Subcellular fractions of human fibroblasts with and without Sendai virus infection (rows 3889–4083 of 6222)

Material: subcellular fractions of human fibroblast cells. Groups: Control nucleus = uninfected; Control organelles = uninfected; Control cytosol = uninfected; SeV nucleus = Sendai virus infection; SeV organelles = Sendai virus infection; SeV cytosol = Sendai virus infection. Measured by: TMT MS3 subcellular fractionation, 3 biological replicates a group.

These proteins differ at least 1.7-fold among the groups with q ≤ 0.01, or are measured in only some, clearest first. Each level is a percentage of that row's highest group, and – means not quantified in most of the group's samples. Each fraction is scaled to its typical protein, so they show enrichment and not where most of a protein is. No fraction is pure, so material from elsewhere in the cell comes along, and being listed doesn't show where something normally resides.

| gene name | protein id | name | Control nucleus | Control organelles | Control cytosol | SeV nucleus | SeV organelles | SeV cytosol |
| --- | --- | --- | --- | --- | --- | --- | --- | --- |
| RFC5 | P40937 | Replication factor C subunit 5 | 100 | 43 | 47 | 100 | 34 | 49 |
| UBR3 | Q6ZT12 | E3 ubiquitin-protein ligase UBR3 | 34 | 32 | 100 | 32 | 33 | 96 |
| MLH1 | P40692 | DNA mismatch repair protein Mlh1 | 100 | 37 | 58 | 95 | 35 | 60 |
| COX7A2 | P14406 | Cytochrome c oxidase subunit 7A2, mitochondrial | 59 | 100 | 15 | 58 | 89 | 13 |
| SNX15 | Q9NRS6 | Sorting nexin-15 | 22 | 30 | 87 | 25 | 31 | 100 |
| EIF5B | O60841 | Eukaryotic translation initiation factor 5B | 32 | 95 | 100 | 32 | 78 | 99 |
| ETFB | P38117 | Electron transfer flavoprotein subunit beta | 77 | 100 | 40 | 72 | 88 | 37 |
| DCLK2 | Q8N568 | Serine/threonine-protein kinase DCLK2 | 38 | 45 | 97 | 35 | 45 | 100 |
| IPO13 | O94829 | Importin-13 | 29 | 33 | 90 | 27 | 30 | 100 |
| OCRL | Q01968 | Inositol polyphosphate 5-phosphatase OCRL | 35 | 100 | 51 | 35 | 96 | 55 |
| ARL6IP5 | O75915 | PRA1 family protein 3 | 83 | 100 | 33 | 83 | 91 | 26 |
| MRPL42 | Q9Y6G3 | Large ribosomal subunit protein mL42 | 73 | 100 | 27 | 72 | 85 | 26 |
| HIRIP3 | Q9BW71 | HIRA-interacting protein 3 | 75 | 26 | 89 | 68 | 24 | 100 |
| ZFAND2B | Q8WV99 | AN1-type zinc finger protein 2B | 19 | 27 | 98 | 19 | 25 | 100 |
| TYW1 | Q9NV66 | S-adenosyl-L-methionine-dependent tRNA 4-demethylwyosine synthase TYW1 | 73 | 100 | 32 | 68 | 100 | 30 |
| LRRC40 | Q9H9A6 | Leucine-rich repeat-containing protein 40 | 33 | 64 | 93 | 31 | 62 | 100 |
| NUP42 | O15504 | Nucleoporin NUP42 | 100 | 50 | 24 | 87 | 54 | 25 |
| ERBIN | Q96RT1 | Erbin | 78 | 100 | 36 | 78 | 99 | 35 |
| SNX30 | Q5VWJ9 | Sorting nexin-30 | 39 | 90 | 36 | 39 | 100 | 31 |
| ATN1 | P54259 | Atrophin-1 | 97 | 23 | 62 | 100 | 22 | 66 |
| SLC7A11 | Q9UPY5 | Cystine/glutamate transporter | 67 | 100 | 17 | 56 | 90 | 16 |
| POU2F1 | P14859 | POU domain, class 2, transcription factor 1 | 89 | 19 | 29 | 100 | 19 | 28 |
| POLR1C | O15160 | DNA-directed RNA polymerases I and III subunit RPAC1 | 69 | 36 | 99 | 65 | 33 | 100 |
| FAHD2A | Q96GK7 | Oxaloacetate tautomerase FAHD2A, mitochondrial | 30 | 37 | 97 | 28 | 32 | 100 |
| GLCE | O94923 | D-glucuronyl C5-epimerase | 46 | 100 | 19 | 43 | 92 | 19 |
| GM2A | P17900 | Ganglioside GM2 activator | 28 | 100 | 30 | 30 | 95 | 38 |
| MRPS5 | P82675 | Small ribosomal subunit protein uS5m | 80 | 100 | 26 | 70 | 96 | 28 |
| SIDT2 | Q8NBJ9 | SID1 transmembrane family member 2 | 36 | 96 | 26 | 38 | 100 | 27 |
| CDK5RAP3 | Q96JB5 | CDK5 regulatory subunit-associated protein 3 | 65 | 94 | 28 | 63 | 100 | 28 |
| DAZAP1 | Q96EP5 | DAZ-associated protein 1 | 100 | 47 | 32 | 95 | 43 | 30 |
| KIF23 | Q02241 | Kinesin-like protein KIF23 | 97 | 64 | 27 | 100 | 56 | 25 |
| HMG20B | Q9P0W2 | SWI/SNF-related matrix-associated actin-dependent regulator of chromatin subfamily E member 1-related | 93 | 23 | 43 | 100 | 23 | 30 |
| USP19 | O94966 | Ubiquitin carboxyl-terminal hydrolase 19 | 40 | 38 | 100 | 45 | 37 | 100 |
| XRCC6 | P12956 | X-ray repair cross-complementing protein 6 | 100 | 33 | 38 | 93 | 31 | 36 |
| SSU72 | Q9NP77 | RNA polymerase II subunit A C-terminal domain phosphatase SSU72 | 46 | 18 | 70 | 41 | 18 | 100 |
| HMGB3 | O15347 | High mobility group protein B3 | 82 | 31 | 46 | 100 | 29 | 52 |
| TPBG | Q13641 | Trophoblast glycoprotein | 48 | 93 | 27 | 47 | 100 | 28 |
| FKBP9 | O95302 | Peptidyl-prolyl cis-trans isomerase FKBP9 | 92 | 100 | 38 | 84 | 100 | 35 |
| MNAT1 | P51948 | CDK-activating kinase assembly factor MAT1 | 90 | 18 | 30 | 100 | 16 | 36 |
| ITFG1 | Q8TB96 | T-cell immunomodulatory protein | 37 | 100 | 28 | 41 | 94 | 29 |
| MLST8 | Q9BVC4 | Target of rapamycin complex subunit LST8 | 34 | 78 | 100 | 31 | 83 | 90 |
| DHX30 | Q7L2E3 | ATP-dependent RNA helicase DHX30 | 68 | 100 | 38 | 70 | 98 | 40 |
| NDUFS4 | O43181 | NADH dehydrogenase [ubiquinone] iron-sulfur protein 4, mitochondrial | 59 | 100 | 12 | 63 | 80 | 14 |
| MRPL16 | Q9NX20 | Large ribosomal subunit protein uL16m | 79 | 100 | 19 | 74 | 89 | 18 |
| ERBB2 | P04626 | Receptor tyrosine-protein kinase erbB-2 | 68 | 100 | 35 | 66 | 100 | 35 |
| GRN | P28799 | Progranulin | 40 | 87 | 28 | 48 | 100 | 25 |
| GGCX | P38435 | Vitamin K-dependent gamma-carboxylase | 76 | 99 | 27 | 85 | 100 | 24 |
| RPL7A | P62424 | Large ribosomal subunit protein eL8 | 53 | 100 | 40 | 51 | 93 | 35 |
| PDCD4 | Q53EL6 | Programmed cell death protein 4 | 32 | 26 | 99 | 30 | 31 | 100 |
| ZNHIT2 | Q9UHR6 | Zinc finger HIT domain-containing protein 2 | 20 | 30 | 98 | 20 | 32 | 100 |
| TRO | Q12816 | Trophinin | 25 | 34 | 100 | 31 | 39 | 92 |
| MED8 | Q96G25 | Mediator of RNA polymerase II transcription subunit 8 | 87 | 28 | 37 | 100 | 25 | 37 |
| WNT5A | P41221 | Protein Wnt-5a | 52 | 97 | 36 | 52 | 100 | 36 |
| XRCC1 | P18887 | DNA repair protein XRCC1 | 95 | 32 | 58 | 100 | 27 | 65 |
| TIMM21 | Q9BVV7 | Mitochondrial import inner membrane translocase subunit Tim21 | 75 | 100 | 21 | 69 | 85 | 21 |
| TNFAIP8 | O95379 | Tumor necrosis factor alpha-induced protein 8 | 26 | 39 | 81 | 28 | 49 | 100 |
| SCAMP2 | O15127 | Secretory carrier-associated membrane protein 2 | 33 | 88 | 25 | 32 | 100 | 20 |
| GK | P32189 | Glycerol kinase | 71 | 98 | 34 | 71 | 100 | 36 |
| BAIAP2 | Q9UQB8 | BAR/IMD domain-containing adapter protein 2 | 66 | 99 | 43 | 62 | 100 | 36 |
| CBX4 | O00257 | E3 SUMO-protein ligase CBX4 | 59 | 25 | 20 | 100 | 24 | 19 |
| UNC119 | Q13432 | Protein unc-119 homolog A | 20 | 30 | 100 | 27 | 27 | 99 |
| ZBTB38 | Q8NAP3 | Zinc finger and BTB domain-containing protein 38 | 100 | 29 | 29 | 77 | 25 | 30 |
| PIK3CA | P42336 | Phosphatidylinositol 4,5-bisphosphate 3-kinase catalytic subunit alpha isoform | 23 | 50 | 88 | 22 | 46 | 100 |
| GPS2 | Q13227 | G protein pathway suppressor 2 | 90 | 29 | 26 | 100 | 29 | 33 |
| RAPGEF6 | Q8TEU7 | Rap guanine nucleotide exchange factor 6 | 29 | 35 | 100 | 36 | 39 | 97 |
| CERS2 | Q96G23 | Ceramide synthase 2 | 75 | 100 | 29 | 79 | 90 | 26 |
| COL4A2 | P08572 | Collagen alpha-2(IV) chain | 79 | 88 | 32 | 100 | 91 | 31 |
| PDIA6 | Q15084 | Protein disulfide-isomerase A6 | 78 | 100 | 36 | 80 | 98 | 39 |
| KGD4 | P82909 | Alpha-ketoglutarate dehydrogenase component 4 | 80 | 100 | 32 | 69 | 86 | 32 |
| CARD19 | Q96LW7 | Caspase recruitment domain-containing protein 19 | 100 | 79 | 22 | 94 | 78 | 20 |
| SCCPDH | Q8NBX0 | Saccharopine dehydrogenase-like oxidoreductase | 66 | 100 | 24 | 67 | 87 | 19 |
| MECR | Q9BV79 | Enoyl-[acyl-carrier-protein] reductase, mitochondrial | 65 | 100 | 31 | 58 | 85 | 30 |
| FNDC3B | Q53EP0 | Fibronectin type III domain-containing protein 3B | 86 | 95 | 31 | 100 | 96 | 32 |
| RELB | Q01201 | Transcription factor RelB | 28 | 30 | 100 | 60 | 31 | 94 |
| COL5A3 | P25940 | Collagen alpha-3(V) chain | 92 | 100 | 27 | 90 | 99 | 30 |
| SEPTIN10 | Q9P0V9 | Septin-10 | 92 | 93 | 36 | 89 | 100 | 34 |
| GAMT | Q14353 | Guanidinoacetate N-methyltransferase | 15 | 20 | 95 | 18 | 23 | 100 |
| DAP3 | P51398 | Small ribosomal subunit protein mS29 | 70 | 100 | 24 | 66 | 87 | 26 |
| RPL13 | P26373 | Large ribosomal subunit protein eL13 | 49 | 100 | 36 | 45 | 97 | 34 |
| CUEDC1 | Q9NWM3 | CUE domain-containing protein 1 | 31 | 38 | 92 | 31 | 40 | 100 |
| RFC2 | P35250 | Replication factor C subunit 2 | 97 | 40 | 54 | 100 | 36 | 52 |
| ATF1 | P18846 | Cyclic AMP-dependent transcription factor ATF-1 | 100 | 27 | 27 | 98 | 16 | 24 |
| BNIP2 | Q12982 | BCL2/adenovirus E1B 19 kDa protein-interacting protein 2 | 24 | 42 | 100 | 23 | 42 | 99 |
| KPNA6 | O60684 | Importin subunit alpha-7 | 37 | 32 | 100 | 38 | 34 | 97 |
| RPL10A | P62906 | Large ribosomal subunit protein uL1 | 52 | 92 | 40 | 53 | 100 | 34 |
| PDE1C | Q14123 | Dual specificity calcium/calmodulin-dependent 3',5'-cyclic nucleotide phosphodiesterase 1C | 30 | 49 | 100 | 30 | 42 | 98 |
| PIK3R1 | P27986 | Phosphatidylinositol 3-kinase regulatory subunit alpha | 28 | 51 | 94 | 30 | 50 | 100 |
| SYNE2 | Q8WXH0 | Nesprin-2 | 100 | 48 | 39 | 98 | 42 | 41 |
| MRPL21 | Q7Z2W9 | Large ribosomal subunit protein bL21m | 62 | 100 | 20 | 62 | 90 | 20 |
| MMAB | Q96EY8 | Corrinoid adenosyltransferase MMAB | 87 | 100 | 36 | 81 | 90 | 31 |
| SCD5 | Q86SK9 | Stearoyl-CoA desaturase 5 | 65 | 100 | 23 | 73 | 89 | 24 |
| ACTBL2 | Q562R1 | Beta-actin-like protein 2 | 27 | 25 | 100 | 26 | 33 | 86 |
| CCP110 | O43303 | Centriolar coiled-coil protein of 110 kDa | 30 | 47 | 100 | 31 | 52 | 97 |
| MXRA7 | P84157 | Matrix-remodeling-associated protein 7 | 58 | 90 | 20 | 65 | 100 | 35 |
| RPS18 | P62269 | Small ribosomal subunit protein uS13 | 46 | 100 | 39 | 46 | 92 | 38 |
| SRSF2 | Q01130 | Serine/arginine-rich splicing factor 2 | 100 | 39 | 82 | 91 | 38 | 96 |
| UCK1 | Q9HA47 | Uridine-cytidine kinase 1 | 23 | 16 | 100 | 21 | 18 | 92 |
| PPIL4 | Q8WUA2 | Peptidyl-prolyl cis-trans isomerase-like 4 | 96 | 39 | 96 | 87 | 38 | 100 |
| INPP5A | Q14642 | Inositol polyphosphate-5-phosphatase A | 61 | 100 | 27 | 58 | 96 | 26 |
| BAP1 | Q92560 | Ubiquitin carboxyl-terminal hydrolase BAP1 | 100 | 24 | 22 | 89 | 19 | 20 |
| WEE1 | P30291 | Wee1-like protein kinase | 61 | 34 | 97 | 54 | 33 | 100 |
| PCM1 | Q15154 | Pericentriolar material 1 protein | 32 | 99 | 100 | 27 | 84 | 89 |
| ARAP3 | Q8WWN8 | Arf-GAP with Rho-GAP domain, ANK repeat and PH domain-containing protein 3 | 28 | 62 | 100 | 30 | 67 | 96 |
| CCDC22 | O60826 | Coiled-coil domain-containing protein 22 | 38 | 90 | 42 | 36 | 100 | 44 |
| MAST2 | Q6P0Q8 | Microtubule-associated serine/threonine-protein kinase 2 | 27 | 42 | 95 | 29 | 48 | 100 |
| MRPS25 | P82663 | Small ribosomal subunit protein mS25 | 98 | 100 | 29 | 88 | 90 | 29 |
| ZFP36L1 | Q07352 | mRNA decay activator protein ZFP36L1 | 27 | 35 | 49 | 27 | 36 | 100 |
| SGCD | Q92629 | Delta-sarcoglycan | 94 | 82 | 31 | 100 | 85 | 29 |
| GORAB | Q5T7V8 | RAB6-interacting golgin | 44 | 99 | 32 | 44 | 100 | 36 |
| DDX51 | Q8N8A6 | ATP-dependent RNA helicase DDX51 | 100 | 34 | 36 | 96 | 32 | 36 |
| QRSL1 | Q9H0R6 | Glutamyl-tRNA(Gln) amidotransferase subunit A, mitochondrial | 80 | 100 | 34 | 78 | 99 | 35 |
| DHX8 | Q14562 | ATP-dependent RNA helicase DHX8 | 100 | 32 | 37 | 94 | 28 | 35 |
| KIF1B | O60333 | Kinesin-like protein KIF1B | 32 | 55 | 97 | 30 | 63 | 100 |
| TACC2 | O95359 | Transforming acidic coiled-coil-containing protein 2 | 25 | 33 | 100 | 26 | 31 | 93 |
| IGFBP6 | P24592 | Insulin-like growth factor-binding protein 6 | 24 | 25 | 22 | 68 | 100 | 37 |
| RPL27 | P61353 | Large ribosomal subunit protein eL27 | 53 | 100 | 38 | 55 | 96 | 31 |
| ZMAT2 | Q96NC0 | Zinc finger matrin-type protein 2 | 96 | 35 | 32 | 100 | 30 | 33 |
| TUT1 | Q9H6E5 | Speckle targeted PIP5K1A-regulated poly(A) polymerase | 89 | 27 | 93 | 83 | 25 | 100 |
| HELZ2 | Q9BYK8 | 3'-5' exoribonuclease HELZ2 | 32 | 56 | 39 | 47 | 100 | 55 |
| NMRAL1 | Q9HBL8 | NmrA-like family domain-containing protein 1 | 16 | 27 | 100 | 15 | 25 | 89 |
| IFT22 | Q9H7X7 | Intraflagellar transport protein 22 homolog | 22 | 27 | 99 | 21 | 30 | 100 |
| METTL14 | Q9HCE5 | N(6)-adenosine-methyltransferase non-catalytic subunit METTL14 | 97 | 28 | 88 | 87 | 27 | 100 |
| RAB22A | Q9UL26 | Ras-related protein Rab-22A | 52 | 100 | 27 | 48 | 91 | 30 |
| GOT2 | P00505 | Aspartate aminotransferase, mitochondrial | 78 | 100 | 32 | 66 | 86 | 35 |
| R3HCC1L | Q7Z5L2 | Coiled-coil domain-containing protein R3HCC1L | 30 | 30 | 100 | 29 | 33 | 98 |
| RNASET2 | O00584 | Ribonuclease T2 | 44 | 100 | 36 | 45 | 98 | 38 |
| PRUNE1 | Q86TP1 | Exopolyphosphatase PRUNE1 | 19 | 40 | 100 | 19 | 39 | 99 |
| PLRG1 | O43660 | Pleiotropic regulator 1 | 94 | 35 | 30 | 100 | 28 | 30 |
| SLC25A15 | Q9Y619 | Mitochondrial ornithine transporter 1 | 61 | 100 | 13 | 51 | 80 | 26 |
| TENM3 | Q9P273 | Teneurin-3 | 64 | 100 | 26 | 61 | 98 | 26 |
| STK10 | O94804 | Serine/threonine-protein kinase 10 | 34 | 84 | 87 | 37 | 86 | 100 |
| HOXC11 | O43248 | Homeobox protein Hox-C11 | 100 | 25 | 23 | 90 | 22 | 21 |
| RPS10 | P46783 | Small ribosomal subunit protein eS10 | 48 | 98 | 41 | 47 | 100 | 37 |
| AKT3 | Q9Y243 | RAC-gamma serine/threonine-protein kinase | 16 | 21 | 98 | 14 | 21 | 100 |
| P4HA1 | P13674 | Prolyl 4-hydroxylase subunit alpha-1 | 90 | 100 | 31 | 89 | 97 | 33 |
| ACSF2 | Q96CM8 | Medium-chain acyl-CoA ligase ACSF2, mitochondrial | 87 | 100 | 33 | 77 | 95 | 33 |
| ATP6V0D1 | P61421 | V-type proton ATPase subunit d 1 | 36 | 100 | 26 | 36 | 92 | 26 |
| DNAJC6 | O75061 | Auxilin | 36 | 56 | 95 | 33 | 59 | 100 |
| LSS | P48449 | Lanosterol synthase | 71 | 98 | 29 | 70 | 100 | 26 |
| SCAMP1 | O15126 | Secretory carrier-associated membrane protein 1 | 48 | 99 | 23 | 35 | 100 | 24 |
| OSBPL6 | Q9BZF3 | Oxysterol-binding protein-related protein 6 | 30 | 46 | 100 | 35 | 48 | 94 |
| SEC24D | O94855 | Protein transport protein Sec24D | 39 | 87 | 100 | 39 | 88 | 93 |
| DNASE2 | O00115 | Deoxyribonuclease-2-alpha | 34 | 100 | 30 | 35 | 88 | 36 |
| DHRS4 | Q9BTZ2 | Dehydrogenase/reductase SDR family member 4 | 84 | 100 | 35 | 74 | 95 | 35 |
| EXOSC3 | Q9NQT5 | Exosome complex component RRP40 | 87 | 25 | 31 | 100 | 20 | 30 |
| DNAJC25 | Q9H1X3 | DnaJ homolog subfamily C member 25 | 80 | 90 | 31 | 80 | 100 | 29 |
| MRPS2 | Q9Y399 | Small ribosomal subunit protein uS2m | 90 | 94 | 30 | 81 | 100 | 30 |
| CCPG1 | Q9ULG6 | Cell cycle progression protein 1 | 75 | 98 | 29 | 76 | 100 | 29 |
| NABP2 | Q9BQ15 | SOSS complex subunit B1 | 98 | 37 | 52 | 100 | 30 | 44 |
| DYRK1A | Q13627 | Dual specificity tyrosine-phosphorylation-regulated kinase 1A | 36 | 42 | 100 | 34 | 49 | 89 |
| ATP6V0A1 | Q93050 | V-type proton ATPase 116 kDa subunit a 1 | 39 | 93 | 40 | 40 | 100 | 38 |
| RTCA | O00442 | RNA 3'-terminal phosphate cyclase | 33 | 34 | 97 | 35 | 38 | 100 |
| MED27 | Q6P2C8 | Mediator of RNA polymerase II transcription subunit 27 | 99 | 32 | 43 | 100 | 25 | 42 |
| PRMT9 | Q6P2P2 | Protein arginine N-methyltransferase 9 | 48 | 31 | 99 | 46 | 34 | 100 |
| FBLN2 | P98095 | Fibulin-2 | 94 | 38 | 44 | 100 | 34 | 36 |
| MACROD1 | Q9BQ69 | ADP-ribose glycohydrolase MACROD1 | 100 | 78 | 28 | 93 | 72 | 25 |
| BRD7 | Q9NPI1 | Bromodomain-containing protein 7 | 85 | 25 | 21 | 100 | 17 | 23 |
| SCO2 | O43819 | Protein SCO2 homolog, mitochondrial | 69 | 100 | 27 | 76 | 99 | 27 |
| GNAI1 | P63096 | Guanine nucleotide-binding protein G(i) subunit alpha-1 | 40 | 87 | 17 | 45 | 100 | 19 |
| OSBP2 | Q969R2 | Oxysterol-binding protein 2 | 31 | 42 | 100 | 28 | 49 | 94 |
| FAM76A | Q8TAV0 | Protein FAM76A | 97 | 41 | 34 | 100 | 36 | 29 |
| RPL31 | P62899 | Large ribosomal subunit protein eL31 | 47 | 98 | 35 | 39 | 100 | 38 |
| DES | P17661 | Desmin | 80 | 32 | 100 | 91 | 35 | 85 |
| PCOLCE | Q15113 | Procollagen C-endopeptidase enhancer 1 | 96 | 100 | 30 | 86 | 94 | 31 |
| ALKBH6 | Q3KRA9 | Probable RNA/DNA demethylase ALKBH6 | 27 | 35 | 83 | 27 | 40 | 100 |
| POLR3K | Q9Y2Y1 | DNA-directed RNA polymerase III subunit RPC10 | 74 | 31 | 100 | 70 | 29 | 97 |
| COG1 | Q8WTW3 | Conserved oligomeric Golgi complex subunit 1 | 40 | 68 | 96 | 36 | 80 | 100 |
| PAXBP1 | Q9Y5B6 | PAX3- and PAX7-binding protein 1 | 100 | 28 | 29 | 95 | 28 | 28 |
| TOMM6 | Q96B49 | Mitochondrial import receptor subunit TOM6 homolog | 59 | 94 | 26 | 54 | 100 | 25 |
| FOXJ3 | Q9UPW0 | Forkhead box protein J3 | 100 | 25 | 45 | 83 | 24 | 50 |
| MRGBP | Q9NV56 | MRG/MORF4L-binding protein | 100 | 24 | 28 | 96 | 20 | 29 |
| MAPKAP1 | Q9BPZ7 | Target of rapamycin complex 2 subunit MAPKAP1 | 28 | 88 | 100 | 27 | 77 | 94 |
| SPG21 | Q9NZD8 | Maspardin | 32 | 86 | 94 | 30 | 100 | 97 |
| TMEM106B | Q9NUM4 | Transmembrane protein 106B | 32 | 100 | 15 | 36 | 98 | 17 |
| IRF3 | Q14653 | Interferon regulatory factor 3 | 20 | 25 | 100 | 40 | 16 | 39 |
| COL4A1 | P02462 | Collagen alpha-1(IV) chain | 77 | 89 | 26 | 100 | 80 | 23 |
| RPS6KC1 | Q96S38 | Ribosomal protein S6 kinase delta-1 | 35 | 68 | 81 | 36 | 82 | 100 |
| VEGFC | P49767 | Vascular endothelial growth factor C | 56 | 75 | 28 | 65 | 100 | 34 |
| CDCA5 | Q96FF9 | Sororin | 82 | 23 | 21 | 100 | 19 | 15 |
| BET1 | O15155 | BET1 homolog | 50 | 96 | 23 | 49 | 100 | 21 |
| SLC9A7 | Q96T83 | Sodium/hydrogen exchanger 7 | 49 | 90 | 29 | 45 | 100 | 28 |
| TIMELESS | Q9UNS1 | Protein timeless homolog | 84 | 25 | 89 | 86 | 25 | 100 |
| TCAF1 | Q9Y4C2 | TRPM8 channel-associated factor 1 | 39 | 42 | 100 | 36 | 47 | 95 |
| ZGPAT | Q8N5A5 | Zinc finger CCCH-type with G patch domain-containing protein | 98 | 31 | 74 | 100 | 34 | 66 |
| SLC2A1 | P11166 | Solute carrier family 2, facilitated glucose transporter member 1 | 46 | 92 | 17 | 47 | 100 | 15 |
| GLI2 | P10070 | Zinc finger protein GLI2 | 33 | 39 | 100 | 32 | 41 | 96 |
| NUP62 | P37198 | Nuclear pore glycoprotein p62 | 91 | 37 | 69 | 100 | 36 | 71 |
| PANX1 | Q96RD7 | Pannexin-1 | 54 | 79 | 21 | 65 | 100 | 18 |
| RAP1B | P61224 | Ras-related protein Rap-1b | 55 | 100 | 35 | 46 | 89 | 43 |
| AGA | P20933 | N(4)-(beta-N-acetylglucosaminyl)-L-asparaginase | 32 | 100 | 28 | 29 | 93 | 34 |
| NUP93 | Q8N1F7 | Nuclear pore complex protein Nup93 | 90 | 36 | 48 | 100 | 33 | 54 |
| GABARAPL1 | Q9H0R8 | Gamma-aminobutyric acid receptor-associated protein-like 1 | 25 | 34 | 84 | 28 | 40 | 100 |
| DYNC1H1 | Q14204 | Cytoplasmic dynein 1 heavy chain 1 | 39 | 70 | 99 | 37 | 76 | 100 |
| NF2 | P35240 | Merlin | 79 | 100 | 39 | 74 | 99 | 40 |
| MAIP1 | Q8WWC4 | m-AAA protease-interacting protein 1, mitochondrial | 83 | 100 | 21 | 82 | 88 | 22 |